Proteome of Drosophila melanogaster larvae, prepupae and young adult females with and without fat-body Lsp2 knockdown [1-250 of 4756]

Larval serum protein 2 (Lsp2) is a storage protein made by the fat body and secreted into the haemolymph. During metamorphosis it supplies amino acids to the developing adult. Here Lsp2 was silenced by RNA interference (driven in the fat body by r4-Gal4 in the larval and prepupal samples), and proteins were measured in 96-hour larvae, in prepupae, and in adult females two and four days after eclosion. Controls were wCS-background flies without Lsp2 knockdown for the larval stages and a lacZ RNAi line for the adults.

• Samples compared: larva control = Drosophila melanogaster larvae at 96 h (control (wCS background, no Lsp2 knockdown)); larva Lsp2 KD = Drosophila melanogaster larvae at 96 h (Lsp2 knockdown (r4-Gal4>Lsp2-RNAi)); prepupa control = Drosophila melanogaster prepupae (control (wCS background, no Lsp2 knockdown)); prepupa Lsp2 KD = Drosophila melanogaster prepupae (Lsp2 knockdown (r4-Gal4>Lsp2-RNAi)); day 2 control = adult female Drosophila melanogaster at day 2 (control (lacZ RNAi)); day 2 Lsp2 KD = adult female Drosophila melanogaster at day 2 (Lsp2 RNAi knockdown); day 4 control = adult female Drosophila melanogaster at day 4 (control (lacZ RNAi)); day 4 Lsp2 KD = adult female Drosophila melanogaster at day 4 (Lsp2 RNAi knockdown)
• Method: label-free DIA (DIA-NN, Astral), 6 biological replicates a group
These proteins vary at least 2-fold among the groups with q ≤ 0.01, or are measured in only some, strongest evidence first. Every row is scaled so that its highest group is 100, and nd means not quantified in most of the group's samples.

gene,protein_name,larva control,larva Lsp2 KD,prepupa control,prepupa Lsp2 KD,day 2 control,day 2 Lsp2 KD,day 4 control,day 4 Lsp2 KD
Lcp2,Larval cuticle protein 2,11,4,100,81,<1,<1,<1,<1
sn,Protein singed,<1,<1,36,33,100,90,89,82
Lcp4,Larval cuticle protein 4,<1,<1,100,79,<1,<1,<1,<1
Lsp1gamma,Larval serum protein 1 gamma chain,12,5,100,57,<1,<1,<1,<1
nemy,"No extended memory, isoform C",<1,<1,<1,<1,100,79,75,66
Lsp1alpha,Larval serum protein 1 alpha chain,12,<1,100,9,<1,<1,<1,<1
Cpr49Ae,Cuticular protein 49Ae,<1,nd,<1,<1,100,71,70,61
Lsp1beta,Larval serum protein 1 beta chain,8,2,100,9,1,<1,1,<1
Dmel\CG12983,"Uncharacterized protein, isoform D",17,4,100,92,<1,<1,<1,<1
Fbp2,Fat body protein 2,nd,nd,100,92,<1,<1,<1,<1
Lcp9,Larval cuticle protein 9,<1,nd,100,92,<1,<1,<1,<1
Yp3,Vitellogenin-3,2,nd,<1,<1,63,98,100,70
Dmel\CG9616,Serine protease gd N-terminal domain-containing protein,93,85,51,100,<1,<1,2,<1
fiz,"Fezzik, isoform A",67,46,100,61,<1,<1,<1,<1
Dmel\CG5399,GH25158p,64,100,12,16,<1,<1,<1,<1
Fbp1,Fat-body protein 1,<1,nd,100,40,<1,<1,<1,<1
ninaC,Neither inactivation nor afterpotential protein C,nd,<1,<1,<1,92,81,100,97
Polr2I,DNA-directed RNA polymerase II subunit RPB9,nd,nd,1,<1,100,70,77,92
Dmel\CG13321,RE03883p,58,100,55,22,<1,1,<1,<1
Dmel\CG13323,IP04046p,59,100,12,11,<1,<1,<1,<1
Dmel\CG9380,"Uncharacterized protein, isoform D",82,100,39,45,<1,<1,<1,<1
Cpr47Eg,Cuticular protein 47Eg,100,65,64,62,1,1,<1,<1
Dmel\CG18477,LP15124p,42,100,14,16,<1,<1,<1,<1
CT22515,RE24635p,100,79,31,41,<1,<1,<1,<1
Cpr65Ax1,Cuticular protein 65Ax1,70,100,25,25,<1,<1,<1,<1
chp,"Chaoptin, isoform D",nd,nd,<1,nd,91,86,97,100
Gnmt,Glycine N-methyltransferase,83,39,100,28,<1,1,<1,<1
Yp2,Vitellogenin-2,nd,nd,1,<1,73,100,98,70
tfc,LP02252p,6,6,<1,nd,95,100,69,77
Cpr11A,Cuticular protein 11A,36,54,100,83,2,2,1,<1
Cpr65Au,"Cuticular protein 65Au, isoform A",nd,nd,1,<1,100,88,69,66
norpA,"1-phosphatidylinositol 4,5-bisphosphate phosphodiesterase",18,26,<1,<1,89,83,100,97
ifc,Sphingolipid delta(4)-desaturase DES1,94,100,26,25,1,1,1,2
JMJD6,Bifunctional arginine demethylase and lysyl-hydroxylase JMJD6,nd,2,1,1,93,100,64,66
Jon99Cii/Jon99Ciii,Serine protease 1,100,52,2,2,<1,nd,<1,nd
Cyt-b5,Cytochrome b5,100,92,24,26,1,2,2,2
TpnC41C,"Troponin C, isoform 1",nd,nd,1,1,100,91,63,58
Lcp65Ag3,FI01403p,17,22,100,79,1,2,1,2
Dmel\CG7781,GEO08076p1,4,7,1,1,99,97,99,100
Jon65Aiv,Jonah 65Aiv,100,84,12,16,3,3,1,1
jef,"Jet fuel, isoform A",2,3,2,1,97,100,92,94
Obp56e,"Odorant-binding protein 56e, isoform B",5,nd,2,1,100,72,46,32
nrv3,"Nervana 3, isoform E",1,3,2,2,94,98,100,99
PIP82,Protein PIP82,nd,nd,<1,<1,100,91,91,92
RpL29,Large ribosomal subunit protein eL29,100,55,51,27,1,<1,1,<1
se,Pyrimidodiazepine synthase,nd,nd,<1,nd,81,87,93,100
Jhbp14,BcDNA.GH05536,12,19,2,2,100,99,70,78
Cpr66D,Cuticular protein 66D,14,18,2,2,100,87,59,68
CG17276,"Uncharacterized protein, isoform D",nd,nd,1,nd,86,97,86,100
Mlc1,Myosin light chain alkali,1,3,20,13,100,76,73,73
Dmel\CG3588,"Uncharacterized protein, isoform E",29,31,100,87,3,4,2,2
dmGlut,Dietary and metabolic glutamate transporter,93,100,18,17,2,2,2,3
Tsp5D,Tetraspanin,29,28,1,<1,95,94,98,100
Dmel\CG13324,Salivary secreted peptide,99,100,19,15,2,2,2,2
Dmel\CG10171,Transmembrane protein 19,10,19,25,100,3,3,2,2
Dmel\CG43085,HDC10707,45,89,45,100,2,2,2,2
t,Beta-alanyl-dopamine/carcinine hydrolase,4,7,2,2,98,100,56,54
Cpr62Bb,"Cuticular protein 62Bb, isoform A",nd,nd,2,2,100,88,89,99
Dmel\CG32241,Uncharacterized protein,27,22,100,64,1,2,1,1
Cln3,Battenin,83,100,13,16,2,1,5,3
Cpr60D,"Cuticular protein 60D, isoform A",3,3,100,91,2,2,3,3
bdl,Protein borderless,nd,3,<1,2,87,84,92,100
Dmel\CG15533,Sphingomyelin phosphodiesterase,100,97,2,<1,nd,nd,nd,nd
Amy-p/Amy-d,Alpha-amylase A,100,18,22,8,2,2,3,2
abd-A,Homeobox protein abdominal-A,82,100,10,17,2,2,2,nd
Cpr62Bc,"Cuticular protein 62Bc, isoform A",nd,nd,3,2,100,89,81,98
Ugt37A3,UDP-glycosyltransferase family 37 member A3,32,83,18,100,2,2,15,14
ND-B14.5B,NADH dehydrogenase [ubiquinone] 1 subunit C2,2,nd,33,22,97,96,100,92
CG13335,GEO02102p1,nd,nd,4,2,63,50,100,95
Sgs5bis,Sgs5bis,14,nd,100,83,<1,<1,3,2
Dmel\CG32544,"Uncharacterized protein, isoform A",nd,nd,2,2,100,95,90,85
FBXL9,"Uncharacterized protein, isoform B",100,89,15,16,2,3,3,4
CG13657,IP12282p,82,100,23,31,3,2,4,3
nrv2,Sodium/potassium-transporting ATPase subunit beta-2,2,4,7,8,89,100,94,94
Yp1,Vitellogenin-1,nd,nd,<1,nd,74,98,100,66
yip7,Machete,89,100,23,42,3,3,2,2
stnB,"Stoned B, isoform H",nd,nd,2,2,98,97,94,100
Rab3,Ras-related protein Rab-3,nd,nd,2,2,97,100,87,95
Dmel\CG31221,GH25289p,5,6,2,2,87,100,81,86
Rbp6,RNA-binding protein Musashi homolog Rbp6,nd,nd,<1,nd,86,88,100,92
Dmel\CG6329,GEO05126p1,1,1,1,2,84,94,91,100
MFS3,Major facilitator superfamily transporter 3,53,50,100,74,2,3,4,4
Dmel\CG10725,Chitin-binding type-2 domain-containing protein,45,100,6,6,nd,<1,nd,nd
CG15347-RB,LP18071p,88,100,80,87,3,3,4,3
GstD2,Glutathione S-transferase D2,67,100,31,56,3,3,3,4
comt,Vesicle-fusing ATPase 1,2,4,6,6,100,93,90,95
Cpr47Eb,Cuticular protein 47Eb,100,90,32,38,2,2,2,2
Dmel\CG13044,LP19160p,nd,nd,<1,<1,21,23,42,100
Antdh,Antdh,nd,nd,5,3,83,100,66,80
mag,Lipase,100,64,nd,<1,nd,nd,nd,nd
Syt1,Synaptotagmin 1,8,15,4,3,99,100,94,96
Edg78E,Pupal cuticle protein Edg-78E,2,3,2,2,100,60,71,59
Cpr49Ac,"Cuticular protein 49Ac, isoform C",nd,27,36,100,3,3,4,3
dHYPK,GEO07882p1,84,100,25,23,3,3,3,3
Cpr100A,Cuticular protein 100A,10,12,3,3,87,83,67,100
Dmel\CG15221,Major facilitator superfamily (MFS) profile domain-containing protein,100,71,26,18,<1,1,nd,nd
Spn43Aa,Serpin 43Aa,nd,nd,94,100,6,5,2,3
Rbp9,"RNA-binding protein 9, isoform J",29,nd,4,3,95,87,92,100
Dmel\CG42361,Uncharacterized protein,13,19,3,2,77,70,99,100
Yqy,SD10554p,84,100,17,16,3,3,4,4
BcDNA:RH51268,RE58036p,nd,nd,2,2,100,81,82,81
Ldh,L-lactate dehydrogenase,7,4,100,84,3,3,4,4
Dmel\CG17127,"Uncharacterized protein, isoform A",3,5,6,5,88,60,87,100
Dmel\CG16898,FI06026p,24,40,37,72,2,94,4,100
igl,"Igloo, isoform A",17,20,3,3,66,65,86,100
Jhbp3,"Juvenile hormone binding protein 3, isoform A",4,nd,2,3,77,100,70,81
ND-51L1,"NADH dehydrogenase [ubiquinone] flavoprotein 1, mitochondrial",73,100,11,13,3,3,4,4
Pen,Importin subunit alpha,44,23,100,89,2,<1,1,2
Arc1,Activity-regulated cytoskeleton associated protein 1,90,100,31,30,3,3,4,4
CG7090,FI06485p,31,22,54,100,3,3,7,6
nwk,Protein nervous wreck,6,6,3,3,92,90,91,100
RpL38,Large ribosomal subunit protein eL38,3,19,41,34,100,95,90,85
RpLP2,Large ribosomal subunit protein P2,63,100,44,41,3,5,4,5
DhpD,Guanine deaminase,3,5,44,43,84,100,95,84
Dmel\CG5335,Galectin,93,100,20,27,7,6,5,4
Syt7,"Synaptotagmin 7, isoform A",nd,6,2,2,100,85,75,77
Dmel\CG11892,GH09761p,47,67,87,100,4,4,6,6
Dmel\CG18180,Peptidase S1 domain-containing protein,100,78,5,3,nd,nd,nd,nd
Act42A,Actin-42A,96,100,16,15,5,4,8,5
BcDNA:GH02439,"Uncharacterized protein, isoform H",nd,6,4,7,100,92,87,92
Nepl6,LP16634p,nd,nd,97,100,3,2,3,2
Dmel\CG9399,Mitochondrial pyruvate carrier,5,3,46,60,99,100,86,89
Gad1,Glutamate decarboxylase,5,7,4,4,95,94,91,100
Arr1,Phosrestin-2,nd,2,<1,<1,98,100,60,62
Dmel\CG9782,RE04467p,100,89,34,26,6,6,4,4
Jon25Biii,Jonah 25Biii,100,56,2,3,nd,nd,nd,nd
ksh,Protein kish,38,19,99,100,nd,1,3,3
GstD7,Glutathione S-transferase D7,30,29,100,98,4,4,4,4
Gfat1,glutamine--fructose-6-phosphate transaminase (isomerizing),100,69,11,9,5,6,4,4
Dmel\CG6330,GH09623p,18,19,4,4,100,96,96,100
CG13513,IP04672p,100,82,25,18,4,7,4,7
Trmt112,Multifunctional methyltransferase subunit TRM112-like protein,65,100,26,24,4,4,5,6
Jon66Ci,Jonah 66Ci,100,87,<1,1,nd,nd,nd,nd
Dmel\CG10505,Uncharacterized protein,90,100,1,2,nd,nd,nd,nd
Pxd,Peroxidase,11,4,100,60,5,6,4,9
Miox,Inositol oxygenase,100,92,30,18,4,6,8,7
Prx6c,Peroxiredoxin 2540-2,5,4,11,6,34,36,100,80
Cyp9c1,Cytochrome P450 9c1,100,97,62,66,5,6,4,5
slif,LD37241p,68,100,12,11,4,6,5,5
Ctr1B,Copper transport protein,50,33,58,100,4,6,6,5
Dmel\CG7906,LP03104p,nd,nd,100,70,2,2,2,2
CG3884,RE21371p,34,100,19,31,4,5,4,6
Tig,Tiggrin,32,33,61,100,6,6,5,4
alpha-Est4,Alpha-Esterase-4,96,81,100,82,nd,3,nd,nd
Dmel\CG15386,Uncharacterized protein,nd,nd,4,4,86,86,100,100
ITP,"Ion transport peptide, isoform C",nd,nd,4,7,100,92,85,81
TpnC25D,GEO07854p1,4,4,10,9,88,93,97,100
Iris,GH26159p,nd,nd,3,10,100,44,69,68
fipi,Factor of interpulse interval,nd,nd,3,4,100,94,84,83
Ctns,Cystinosin,79,100,18,27,3,3,4,3
Mal-A1,Maltase A1,90,100,39,41,4,5,6,6
yellow-f,L-dopachrome tautomerase yellow-f,9,nd,100,54,5,5,4,5
Dmel\CG9114,LD21606p,4,4,94,100,73,55,81,51
Grx1,"Glutaredoxin-2, mitochondrial",20,4,92,100,78,76,81,79
Dmel\CG17292,GH01208p,77,100,21,16,5,5,7,7
Dmel\CG11961,FXNA-like protease,84,100,28,30,5,5,5,5
Pepck1,Phosphoenolpyruvate carboxykinase [GTP],25,55,5,100,5,11,5,5
Dmel\CG34132,Mitochondrial import inner membrane translocase subunit,78,100,20,16,6,4,7,7
Cyp6a20,Probable cytochrome P450 6a20,6,23,nd,5,100,61,96,61
Myo61F,Unconventional myosin IC,67,100,35,35,5,5,5,5
Dmel\CG5246,Peptidase S1 domain-containing protein,30,30,100,85,5,4,6,6
Dmel\CG15201,GEO11412p1,22,25,5,5,100,83,61,60
frac,"Faulty attraction, isoform F",76,100,32,30,6,5,4,6
brp,"Bruchpilot, isoform J",7,15,4,5,96,94,93,100
levy,"Levy, isoform A",3,3,29,18,100,89,89,93
CNBP,CCHC-type zinc finger nucleic acid binding protein,81,65,5,5,100,93,88,89
Nedd8,Ubiquitin-like protein NEDD8,100,79,50,33,6,6,5,6
cpo,Protein couch potato,nd,nd,5,4,90,85,93,100
CG15743,Putative inositol monophosphatase 3,100,91,42,42,5,7,6,5
cer,Crammer,13,10,100,64,5,5,6,6
SPH97,Peptidase S1 domain-containing protein,59,49,100,78,11,10,6,5
Dmel\CG4842,Fat body protein 2,11,10,8,5,95,86,100,91
Pkc53E,"Protein kinase C, brain isozyme",6,14,5,5,99,100,79,89
Scsalpha1,"Succinate--CoA ligase [ADP/GDP-forming] subunit alpha, mitochondrial",5,6,25,23,95,92,100,94
BomBc2,"Bomanin bicipital 2, isoform A",nd,nd,2,6,82,56,100,89
Ugt49C1,UDP-glucuronosyltransferase,8,12,5,10,92,100,83,87
Dmel\CG10514,LP23833p,70,100,61,61,5,7,8,7
Dmel\CG15879,AB hydrolase-1 domain-containing protein,100,74,22,31,4,6,7,5
TotA,Protein Turandot A,nd,nd,100,71,3,2,11,69
BEST:GH09876,GH09876p,86,100,57,55,4,7,7,10
RnrS,Ribonucleoside-diphosphate reductase subunit M2,28,32,100,84,4,3,7,9
Syn,"Synapsin, isoform D",12,8,2,3,100,85,82,87
bumpel,Brother of rumpel,21,33,5,6,100,95,96,91
TRAM,Translocating chain-associated membrane protein,100,63,19,15,5,5,4,3
BcDNA:RE44624,RE44624p,100,91,70,59,4,6,8,9
l(2)34Fc,Defense protein l(2)34Fc,100,70,41,31,5,7,6,6
Mdr50,ABC-type xenobiotic transporter,82,100,13,16,7,5,5,7
euc,"Eucalyptus, isoform B",nd,nd,2,1,100,99,73,71
dUTPase,Deoxyuridine 5'-triphosphate nucleotidohydrolase,60,45,97,100,6,5,9,9
Cht10,Probable chitinase 10,35,28,100,77,5,7,5,5
Dmel\CG8500,FI18258p1,nd,nd,3,2,100,96,87,96
Dmel\CG44245,"Uncharacterized protein, isoform A",33,31,100,99,7,7,5,6
jdp,J domain-containing protein,24,26,5,7,75,79,96,100
Vha68-1,V-type proton ATPase catalytic subunit A isoform 1,5,6,10,9,95,97,90,100
CG7860,Probable isoaspartyl peptidase/L-asparaginase CG7860,91,84,87,100,6,5,7,7
Dmel\CG34325,MIP06432p1,59,52,6,4,100,92,88,86
rdgB,"Retinal degeneration B, isoform I",8,9,5,5,100,95,89,86
BcDNA:LP01642,GEO09033p1,6,100,27,40,9,8,5,5
js,"Jiangshi, isoform A",nd,nd,<1,<1,100,95,65,70
mAcon2,"Aconitate hydratase, mitochondrial",nd,nd,5,3,100,82,67,86
Jhbp7,Juvenile hormone binding protein 7,67,100,33,25,6,7,6,7
CK01296,Translocon-associated protein subunit gamma,53,52,99,100,6,7,7,6
Dmel\CG15531,Fatty acid desaturase domain-containing protein,79,77,100,92,8,11,8,5
CG7072,GEO11286p1,nd,nd,<1,nd,99,92,84,100
Obp99b,General odorant-binding protein 99b,14,1,97,100,13,14,15,11
chic,Profilin,nd,nd,7,6,87,81,99,100
Pabp2,Polyadenylate-binding protein 2,nd,nd,5,4,100,81,78,79
Fas1,"Fasciclin 1, isoform D",7,8,7,6,87,86,93,100
RpL14,Large ribosomal subunit protein eL14,4,7,100,70,91,90,87,77
Adh,Alcohol dehydrogenase,7,6,61,42,100,95,92,88
Arf1,ADP-ribosylation factor 1,4,6,99,100,59,67,60,60
futsch,Microtubule-associated protein futsch,26,27,6,6,100,94,92,97
Dmel\CG10512,"Uncharacterized protein, isoform A",5,nd,100,60,72,84,87,79
vig2,SD06613p,99,100,49,42,6,6,9,8
Neb-cGP,"ATP synthase membrane subunit K, mitochondrial",10,67,3,3,100,73,80,75
TpnC73F,"Troponin C, isoform 3",32,24,100,78,7,7,6,7
CG32787,Oligopeptide transporter 1,99,100,30,36,6,6,10,10
Mrp5,"Multidrug resistance protein 5, isoform E",96,100,16,13,6,6,7,7
fon,"Fondue, isoform D",100,46,79,52,10,9,6,6
NimB3,GEO11169p1,8,5,63,100,7,7,6,5
Dci,Dodecenoyl-CoA delta-isomerase,100,89,64,70,6,8,9,9
Snap25,Synaptosomal-associated protein 25,5,8,30,31,100,97,83,82
Dmel\CG10237,MIP27352p,6,10,18,14,76,81,100,95
BcDNA:LP07417,LP07417p,61,100,21,23,6,6,7,7
FASN2,Fatty acid synthase,100,70,87,87,5,5,3,2
Cyp4g1,Cytochrome P450 4g1,49,30,100,82,6,7,7,7
Alp4,Alkaline phosphatase 4,81,100,41,28,7,7,6,7
CG18508,UPF0729 protein CG18508,100,76,7,6,9,10,7,8
Prosbeta5,Proteasome subunit beta,82,55,100,95,6,8,9,8
Ilp2,Insulin-like peptide 2,nd,nd,6,4,100,96,72,87
DmelL7,LP07116p,57,100,3,3,nd,nd,nd,nd
Nrx-1,Neurexin 1,9,15,6,6,95,92,91,100
Asph,"Aspartyl beta-hydroxylase, isoform L",100,72,35,31,7,7,6,7
Cpr97Eb,Cuticular protein 97Eb,19,23,9,6,82,76,75,100
Cpr49Af,"Cuticular protein 49Af, isoform A",100,54,61,59,nd,nd,<1,nd
Agpat4,"1-Acylglycerol-3-phosphate O-acyltransferase 4, isoform A",100,78,29,33,20,26,8,7
Dmel\CG5084,"Uncharacterized protein, isoform A",82,100,3,2,nd,nd,nd,nd
COX5B,"Cytochrome c oxidase subunit 5B, isoform A",8,nd,15,7,91,84,96,100
OtopLa,"Otopetrin-like a, isoform G",33,38,7,7,94,91,96,100
CaMKII,Calcium/calmodulin-dependent protein kinase type II alpha chain,12,15,8,7,93,95,88,100
Dmel\CG10513,GH13495p,16,31,23,100,13,13,4,5
tobi,RE74917p,97,35,45,31,6,8,100,31
Eip63F-1,"Ecdysone-induced protein 63F 1, isoform C",100,93,70,61,7,7,8,9
Eaat1,Amino acid transporter,1,nd,1,<1,100,83,83,72
homer,"Homer, isoform E",nd,nd,5,5,100,92,72,72
vanin-like,Vanin-like protein 1,61,100,14,11,nd,3,nd,nd
Dmel\CG33217,RE15216p,92,100,21,20,8,9,7,7
sif,"Still life, isoform Q",56,nd,4,6,100,98,94,94
Dmel\CG17734,GEO12665p1,75,100,16,20,8,7,12,11
Jheh2,Epoxide hydrolase,49,24,100,83,6,6,7,7

Larval cuticle proteins and the storage proteins Lsp1 and Fbp1/Fbp2 peak in prepupae, while adult samples instead carry yolk proteins (Yp2, Yp3), photoreceptor proteins (ninaC, chaoptin) and the bristle protein singed, which is expected for the different stages. Within prepupae, the Lsp1 alpha and beta chains are roughly tenfold lower in the Lsp2 knockdown than in the control. The larval and adult controls are different genotypes, so comparisons between stages mix development with background.